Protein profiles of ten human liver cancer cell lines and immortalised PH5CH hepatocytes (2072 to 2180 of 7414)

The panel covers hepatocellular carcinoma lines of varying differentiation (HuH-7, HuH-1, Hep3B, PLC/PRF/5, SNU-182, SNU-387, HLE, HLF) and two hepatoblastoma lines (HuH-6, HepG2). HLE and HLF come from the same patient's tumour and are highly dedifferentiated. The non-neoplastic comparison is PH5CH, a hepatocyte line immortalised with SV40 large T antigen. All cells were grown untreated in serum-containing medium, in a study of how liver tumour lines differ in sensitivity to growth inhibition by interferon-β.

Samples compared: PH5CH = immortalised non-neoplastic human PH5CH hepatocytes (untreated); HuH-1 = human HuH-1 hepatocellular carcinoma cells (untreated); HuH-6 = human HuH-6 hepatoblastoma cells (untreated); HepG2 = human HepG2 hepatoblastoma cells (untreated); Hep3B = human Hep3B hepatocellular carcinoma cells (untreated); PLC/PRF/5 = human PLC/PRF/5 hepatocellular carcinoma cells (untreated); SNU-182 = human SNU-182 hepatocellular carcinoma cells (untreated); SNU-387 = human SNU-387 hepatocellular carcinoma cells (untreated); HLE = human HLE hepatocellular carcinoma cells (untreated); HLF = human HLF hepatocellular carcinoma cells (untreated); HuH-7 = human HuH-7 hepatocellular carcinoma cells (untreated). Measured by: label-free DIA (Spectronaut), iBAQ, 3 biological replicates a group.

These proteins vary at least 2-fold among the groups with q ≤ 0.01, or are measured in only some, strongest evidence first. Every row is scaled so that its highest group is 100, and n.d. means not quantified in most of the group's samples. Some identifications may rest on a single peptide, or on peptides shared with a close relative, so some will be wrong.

| Symbol | Protein id | Name | PH5CH | HuH-1 | HuH-6 | HepG2 | Hep3B | PLC/PRF/5 | SNU-182 | SNU-387 | HLE | HLF | HuH-7 |
| --- | --- | --- | --- | --- | --- | --- | --- | --- | --- | --- | --- | --- | --- |
| MTCH2 | Q9Y6C9 | Mitochondrial carrier homolog 2 | 23 | 80 | 34 | 83 | 100 | 52 | 36 | 32 | 49 | 38 | 48 |
| HMGCR | P04035 | 3-hydroxy-3-methylglutaryl-coenzyme A reductase | 5 | 41 | 75 | 34 | 22 | 100 | 10 | 16 | 24 | 10 | 79 |
| RBIS | Q8N0T1 | Ribosomal biogenesis factor | 35 | 21 | 50 | 41 | 23 | 34 | 2 | 4 | 100 | 45 | 33 |
| IGFBP2 | P18065 | Insulin-like growth factor-binding protein 2 | 7 | 5 | n.d. | 26 | 18 | n.d. | 76 | 100 | n.d. | n.d. | 29 |
| ZNF316 | A6NFI3 | Zinc finger protein 316 | 65 | 26 | 40 | 17 | 100 | 7 | 14 | 7 | 19 | 15 | 21 |
| GAPDH | P04406 | Glyceraldehyde-3-phosphate dehydrogenase | 45 | 70 | 47 | 37 | 40 | 100 | 26 | 68 | 68 | 70 | 49 |
| ISCA2 | Q86U28 | Iron-sulfur cluster assembly 2 homolog, mitochondrial | 99 | 5 | 8 | 39 | 47 | 6 | 55 | 94 | 100 | 43 | 25 |
| KCNAB2 | Q13303 | Voltage-gated potassium channel subunit beta-2 | 78 | n.d. | 68 | 100 | 73 | 4 | 55 | n.d. | n.d. | n.d. | 6 |
| TRMT10A | Q8TBZ6 | tRNA methyltransferase 10 homolog A | 40 | 38 | 47 | 55 | 59 | 50 | 100 | 17 | 20 | 21 | 41 |
| ADAM9 | Q13443 | Disintegrin and metalloproteinase domain-containing protein 9 | 100 | 41 | 17 | 35 | 69 | 64 | 17 | 73 | 95 | 98 | 100 |
| TUSC3 | Q13454 | Dolichyl-diphosphooligosaccharide--protein glycosyltransferase subunit TUSC3 | n.d. | 2 | 100 | n.d. | 5 | n.d. | n.d. | n.d. | 17 | 36 | n.d. |
| FOXA1 | P55317 | Hepatocyte nuclear factor 3-alpha | n.d. | 100 | 3 | 51 | 35 | 3 | n.d. | n.d. | n.d. | n.d. | 42 |
| TAX1BP3 | O14907 | Tax1-binding protein 3 | 100 | 41 | 54 | 19 | 76 | 33 | 38 | 58 | 35 | 42 | 57 |
| MRM3 | Q9HC36 | rRNA methyltransferase 3, mitochondrial | 96 | 78 | 82 | 63 | 79 | 57 | 14 | 27 | 51 | 100 | 41 |
| ATP1B1 | P05026 | Sodium/potassium-transporting ATPase subunit beta-1 | 22 | 43 | 56 | 52 | 56 | 32 | 23 | 52 | 31 | 33 | 100 |
| MTA2 | O94776 | Metastasis-associated protein MTA2 | 100 | 59 | 31 | 32 | 83 | 25 | 31 | 53 | 49 | 48 | 81 |
| CLIP1 | P30622 | CAP-Gly domain-containing linker protein 1 | 40 | 40 | 34 | 32 | 35 | 99 | 21 | 100 | 60 | 68 | 47 |
| VCAM1 | P19320 | Vascular cell adhesion protein 1 | 100 | 12 | 6 | 21 | 6 | 3 | 8 | 78 | 40 | 43 | 68 |
| KIAA1217 | Q5T5P2 | Sickle tail protein homolog | 4 | 28 | 68 | 48 | 24 | 6 | 13 | 100 | 24 | 20 | 27 |
| SFRP1 | Q8N474 | Secreted frizzled-related protein 1 | 35 | 3 | 1 | n.d. | 5 | 4 | 100 | 2 | <1 | 2 | 4 |
| SURF1 | Q15526 | Surfeit locus protein 1 | 43 | 89 | 64 | 61 | 100 | 64 | 21 | 9 | 76 | 42 | 47 |
| APIP | Q96GX9 | Methylthioribulose-1-phosphate dehydratase | 15 | 13 | 34 | 28 | 35 | 100 | 45 | 20 | 49 | 41 | 32 |
| RBMS1 | P29558 | RNA-binding motif, single-stranded-interacting protein 1 | 24 | 28 | 35 | 28 | 23 | 16 | 62 | 100 | 30 | 32 | 16 |
| PCCA | P05165 | Propionyl-CoA carboxylase alpha chain, mitochondrial | 53 | 17 | 16 | 100 | 37 | 65 | 17 | 28 | 5 | 7 | 39 |
| MBTPS2 | O43462 | Membrane-bound transcription factor site-2 protease | 2 | n.d. | 3 | 3 | 2 | 49 | 100 | 3 | 10 | 12 | 6 |
| RRM2B | Q7LG56 | Ribonucleoside-diphosphate reductase subunit M2 B | 33 | 42 | 100 | 51 | 25 | 33 | 40 | 14 | 26 | 27 | 43 |
| FBXL15 | Q9H469 | F-box/LRR-repeat protein 15 | n.d. | 34 | 67 | 28 | 22 | 100 | 16 | n.d. | 36 | 39 | 8 |
| RAB31 | Q13636 | Ras-related protein Rab-31 | 29 | 70 | 100 | 10 | 6 | 93 | 73 | 70 | 32 | 65 | 30 |
| MDH2 | P40926 | Malate dehydrogenase, mitochondrial | 42 | 88 | 60 | 60 | 76 | 81 | 100 | 63 | 30 | 23 | 44 |
| C1orf174 | Q8IYL3 | UPF0688 protein C1orf174 | 30 | 24 | 100 | 20 | 29 | 40 | 11 | 24 | 32 | 24 | 43 |
| SEPTIN11 | Q9NVA2 | Septin-11 | 51 | 25 | 30 | 27 | 48 | 34 | 100 | 66 | 37 | 46 | 41 |
| GLRX2 | Q9NS18 | Glutaredoxin-2, mitochondrial | 55 | 24 | 43 | 52 | 23 | 100 | 33 | 13 | 95 | 66 | 17 |
| NDST1 | P52848 | Bifunctional heparan sulfate N-deacetylase/N-sulfotransferase 1 | 49 | 7 | 32 | 16 | 58 | 31 | 100 | 78 | 44 | 26 | 46 |
| MEMO1 | Q9Y316 | Protein MEMO1 | 35 | 100 | 59 | 45 | 21 | 67 | 78 | 33 | 62 | 68 | 26 |
| HACE1 | Q8IYU2 | E3 ubiquitin-protein ligase HACE1 | 26 | 100 | n.d. | 53 | 21 | 5 | 32 | 56 | 30 | 51 | 54 |
| CADM4 | Q8NFZ8 | Cell adhesion molecule 4 | 43 | n.d. | 8 | 41 | 26 | 4 | 100 | n.d. | n.d. | n.d. | 69 |
| LPCAT2 | Q7L5N7 | Lysophosphatidylcholine acyltransferase 2 | 65 | 38 | 25 | 77 | 23 | 42 | 100 | 89 | 13 | 6 | 25 |
| PNPLA6 | Q8IY17 | Patatin-like phospholipase domain-containing protein 6 | 85 | 26 | 21 | 21 | 57 | 51 | 62 | 100 | 69 | 60 | 50 |
| TRIM4 | Q9C037 | E3 ubiquitin-protein ligase TRIM4 | 7 | 18 | 5 | 31 | 20 | 100 | 14 | 71 | 23 | 23 | 27 |
| LRCH3 | Q96II8 | DISP complex protein LRCH3 | 75 | 67 | 37 | 78 | 55 | 100 | 13 | 41 | 57 | 81 | 77 |
| NSL1 | Q96IY1 | Kinetochore-associated protein NSL1 homolog | 33 | 17 | 100 | 23 | 34 | 10 | 16 | 28 | 19 | 20 | 21 |
| EDEM2 | Q9BV94 | ER degradation-enhancing alpha-mannosidase-like protein 2 | 5 | 15 | 24 | 66 | 24 | 100 | 23 | 20 | 13 | 37 | 30 |
| CHEK2 | O96017 | Serine/threonine-protein kinase Chk2 | 25 | 59 | 41 | 55 | 90 | 100 | 30 | 13 | 77 | 58 | 54 |
| SYPL1 | Q16563 | Synaptophysin-like protein 1 | 22 | 28 | 29 | 24 | 18 | 93 | 31 | 100 | 23 | 24 | 29 |
| BZW2 | Q9Y6E2 | eIF5-mimic protein 1 | 53 | 57 | 60 | 27 | 100 | 24 | 50 | 33 | 29 | 32 | 36 |
| NDUFA11 | Q86Y39 | NADH dehydrogenase [ubiquinone] 1 alpha subcomplex subunit 11 | 15 | 37 | 32 | 100 | 52 | 32 | 44 | 52 | 22 | 23 | 29 |
| PATL1 | Q86TB9 | Protein PAT1 homolog 1 | 40 | 40 | 35 | 22 | 59 | 51 | 31 | 22 | 61 | 52 | 100 |
| NCOA7 | Q8NI08 | Nuclear receptor coactivator 7 | 42 | 13 | 7 | 10 | 11 | 44 | 3 | 100 | 15 | 26 | 31 |
| ITGA4 | P13612 | Integrin alpha-4 | n.d. | n.d. | 3 | 1 | n.d. | 1 | 100 | n.d. | n.d. | 3 | 2 |
| CHPT1 | Q8WUD6 | Cholinephosphotransferase 1 | 8 | 76 | 40 | 100 | 54 | 58 | 19 | 61 | 29 | 26 | 90 |
| ICA1 | Q05084 | Islet cell autoantigen 1 | 7 | 32 | 86 | 9 | 100 | 17 | 13 | 11 | 11 | 12 | 16 |
| MYADM | Q96S97 | Myeloid-associated differentiation marker | 16 | 31 | 25 | 30 | 32 | 37 | 27 | 100 | 42 | 51 | 25 |
| FOXC2 | Q99958 | Forkhead box protein C2 | 100 | n.d. | 3 | 3 | n.d. | n.d. | 18 | n.d. | 38 | 54 | n.d. |
| MCM2 | P49736 | DNA replication licensing factor MCM2 | 78 | 69 | 74 | 33 | 100 | 45 | 42 | 31 | 91 | 88 | 89 |
| PDLIM2 | Q96JY6 | PDZ and LIM domain protein 2 | 100 | 8 | 41 | 51 | 26 | 15 | 54 | 98 | 67 | 44 | 30 |
| RAD23B | P54727 | UV excision repair protein RAD23 homolog B | 40 | 30 | 42 | 26 | 68 | 15 | 29 | 100 | 28 | 26 | 45 |
| TIMM17B | O60830 | Mitochondrial import inner membrane translocase subunit Tim17-B | 33 | 65 | 56 | 79 | 43 | 100 | 67 | 14 | 69 | 67 | 71 |
| RIOX2 | Q8IUF8 | Ribosomal oxygenase 2 | 18 | 95 | 76 | 66 | 32 | 43 | 38 | 30 | 47 | 49 | 100 |
| HS2ST1 | Q7LGA3 | Heparan sulfate 2-O-sulfotransferase 1 | 24 | 50 | 37 | 100 | 53 | 84 | 29 | 43 | 26 | 29 | 60 |
| NR2C2 | P49116 | Nuclear receptor subfamily 2 group C member 2 | 56 | 17 | 16 | 28 | 28 | 10 | 40 | 100 | 27 | 27 | 17 |
| RABAC1 | Q9UI14 | Prenylated Rab acceptor protein 1 | 38 | 41 | 44 | 58 | 19 | 94 | 100 | 97 | 51 | 38 | 50 |
| GLMN | Q92990 | Glomulin | 25 | 69 | 49 | 56 | 27 | 100 | 62 | 54 | 97 | 89 | 46 |
| MIEN1 | Q9BRT3 | Migration and invasion enhancer 1 | 57 | 14 | 5 | 12 | 44 | 30 | 21 | 100 | 42 | 17 | 26 |
| PLAU | P00749 | Urokinase-type plasminogen activator | 6 | n.d. | n.d. | n.d. | n.d. | n.d. | n.d. | 29 | 100 | 68 | n.d. |
| TMX4 | Q9H1E5 | Thioredoxin-related transmembrane protein 4 | 13 | 14 | 39 | 48 | 27 | 24 | 20 | 100 | 38 | 50 | 38 |
| MCM6 | Q14566 | DNA replication licensing factor MCM6 | 79 | 72 | 78 | 31 | 100 | 50 | 45 | 32 | 96 | 89 | 93 |
| SPC25 | Q9HBM1 | Kinetochore protein Spc25 | 89 | 45 | 32 | 15 | 56 | 40 | 65 | 100 | 71 | 85 | 53 |
| CCND1 | P24385 | G1/S-specific cyclin-D1 | 11 | 6 | 20 | 16 | 5 | 5 | 26 | 100 | 15 | 4 | 8 |
| VASN | Q6EMK4 | Vasorin | 15 | n.d. | n.d. | 32 | 28 | n.d. | 71 | 100 | 26 | 44 | 18 |
| IDH2 | P48735 | Isocitrate dehydrogenase [NADP], mitochondrial | 29 | 58 | 55 | 87 | 99 | 100 | 27 | 19 | 14 | 27 | 96 |
| CLN5 | O75503 | Bis(monoacylglycero)phosphate synthase CLN5 | 67 | 6 | 51 | 48 | 41 | 100 | 52 | 32 | 14 | 47 | 77 |
| PRXL2C | Q7RTV5 | Peroxiredoxin-like 2C | 42 | 2 | 98 | n.d. | n.d. | 9 | n.d. | 100 | 72 | 78 | 47 |
| WRAP73 | Q9P2S5 | WD repeat-containing protein WRAP73 | 22 | 10 | 100 | 25 | 8 | 35 | 22 | 19 | 59 | 61 | n.d. |
| EIF1AY | O14602 | Eukaryotic translation initiation factor 1A, Y-chromosomal | 4 | 47 | 50 | 61 | n.d. | n.d. | 100 | n.d. | n.d. | n.d. | n.d. |
| PDCD11 | Q14690 | Protein RRP5 homolog | 49 | 97 | 80 | 100 | 46 | 99 | 81 | 27 | 71 | 71 | 46 |
| EBP | Q15125 | 3-beta-hydroxysteroid-Delta(8),Delta(7)-isomerase | 26 | 61 | 39 | 19 | 24 | 33 | 12 | 22 | 15 | 18 | 100 |
| MAPRE2 | Q15555 | Microtubule-associated protein RP/EB family member 2 | 64 | 100 | 31 | 64 | 26 | 22 | 24 | 67 | 76 | 76 | 46 |
| KHDRBS3 | O75525 | KH domain-containing, RNA-binding, signal transduction-associated protein 3 | n.d. | 29 | 14 | 100 | 8 | n.d. | n.d. | 61 | n.d. | n.d. | 49 |
| ACADS | P16219 | Short-chain specific acyl-CoA dehydrogenase, mitochondrial | 23 | 62 | 88 | 100 | 63 | 36 | 13 | 30 | 7 | 26 | 24 |
| PTBP2 | Q9UKA9 | Polypyrimidine tract-binding protein 2 | 29 | 23 | 35 | 9 | 20 | 70 | 15 | 44 | 100 | 66 | 32 |
| ASRGL1 | Q7L266 | Isoaspartyl peptidase/L-asparaginase | 47 | 33 | 100 | 32 | 42 | 14 | 13 | n.d. | 22 | 34 | 35 |
| DENND4A | Q7Z401 | C-myc promoter-binding protein | 5 | 14 | 9 | 34 | 70 | 41 | 10 | 9 | 10 | 6 | 100 |
| PKD2 | Q13563 | Polycystin-2 | 57 | 12 | 22 | n.d. | n.d. | 47 | 60 | 71 | 77 | 100 | 35 |
| UBE2T | Q9NPD8 | Ubiquitin-conjugating enzyme E2 T | 100 | 32 | 35 | 17 | 45 | 48 | 35 | 29 | 76 | 89 | 61 |
| ABHD11 | Q8NFV4 | sn-1-specific diacylglycerol lipase ABHD11 | 31 | 82 | 100 | 48 | 41 | 42 | 37 | 68 | 28 | 27 | 14 |
| TBC1D20 | Q96BZ9 | TBC1 domain family member 20 | 51 | 30 | 55 | 66 | 21 | 9 | 73 | 64 | 100 | 70 | 73 |
| CENPI | Q92674 | Centromere protein I | 66 | 11 | 37 | 10 | 19 | 12 | 30 | 50 | 100 | 78 | 26 |
| CPNE3 | O75131 | Copine-3 | 57 | 49 | 40 | 40 | 23 | 100 | 80 | 45 | 56 | 45 | 59 |
| CDC42BPG | Q6DT37 | Serine/threonine-protein kinase MRCK gamma | n.d. | n.d. | 100 | n.d. | 39 | 3 | n.d. | n.d. | n.d. | n.d. | n.d. |
| NLN | Q9BYT8 | Neurolysin, mitochondrial | 28 | 100 | 28 | 36 | 38 | 25 | 37 | 66 | 81 | 66 | 52 |
| WDR43 | Q15061 | WD repeat-containing protein 43 | 40 | 64 | 100 | 85 | 34 | 70 | 46 | 17 | 72 | 69 | 35 |
| MED15 | Q96RN5 | Mediator of RNA polymerase II transcription subunit 15 | 48 | 12 | 21 | 16 | 25 | 12 | 100 | 44 | 29 | 22 | 27 |
| NAA15 | Q9BXJ9 | N-alpha-acetyltransferase 15, NatA auxiliary subunit | 62 | 57 | 47 | 37 | 44 | 67 | 65 | 25 | 92 | 100 | 49 |
| URGCP | Q8TCY9 | Up-regulator of cell proliferation | 99 | 55 | 100 | 35 | 62 | 89 | 58 | 64 | 46 | 48 | 15 |
| DDX54 | Q8TDD1 | ATP-dependent RNA helicase DDX54 | 39 | 100 | 75 | 67 | 30 | 80 | 45 | 22 | 65 | 75 | 47 |
| PIP4K2C | Q8TBX8 | Phosphatidylinositol 5-phosphate 4-kinase type-2 gamma | 34 | 62 | 76 | 40 | 53 | 100 | 56 | 22 | 42 | 38 | 72 |
| LRPPRC | P42704 | Leucine-rich PPR motif-containing protein, mitochondrial | 39 | 62 | 75 | 100 | 51 | 88 | 49 | 33 | 34 | 34 | 32 |
| KRT7 | P08729 | Keratin, type II cytoskeletal 7 | 100 | 43 | 41 | 15 | 35 | 21 | 54 | 21 | 41 | 38 | 40 |
| MBD3 | O95983 | Methyl-CpG-binding domain protein 3 | 77 | 41 | 62 | 37 | 100 | 21 | 50 | 21 | 38 | 37 | 77 |
| PRAG1 | Q86YV5 | Inactive tyrosine-protein kinase PRAG1 | 55 | 23 | 89 | 62 | 84 | 12 | 95 | 100 | 34 | 7 | 30 |
| MICALL1 | Q8N3F8 | MICAL-like protein 1 | 45 | 7 | 52 | 34 | 52 | 24 | 40 | 57 | 78 | 100 | 16 |
| MCU | Q8NE86 | Calcium uniporter protein, mitochondrial | 31 | 100 | 28 | 27 | 23 | 36 | 27 | 23 | 19 | 11 | 50 |
| DAB2 | P98082 | Disabled homolog 2 | 62 | 5 | 86 | 13 | 38 | 2 | 100 | 47 | 25 | 33 | 14 |
| CIB1 | Q99828 | Calcium and integrin-binding protein 1 | n.d. | 3 | 15 | 18 | 100 | 26 | 2 | 20 | n.d. | n.d. | 47 |
| TSKU | Q8WUA8 | Tsukushi | n.d. | 23 | 64 | 72 | 14 | 10 | 18 | 100 | 21 | 4 | 74 |
| BACC1 | Q8IXM2 | BPTF-associated chromatin complex component 1 | 94 | 13 | 30 | 60 | 100 | 16 | 17 | 68 | 27 | 31 | 97 |
| FZD6 | O60353 | Frizzled-6 | 100 | 67 | 11 | 7 | n.d. | n.d. | 18 | 54 | 20 | 23 | 4 |
| GNPDA2 | Q8TDQ7 | Glucosamine-6-phosphate deaminase 2 | 20 | 42 | 49 | 20 | 47 | 35 | 100 | 29 | 23 | 23 | 39 |
| RANBP9 | Q96S59 | Ran-binding protein 9 | 48 | 17 | 26 | 100 | 42 | 42 | 38 | 52 | 45 | 56 | 34 |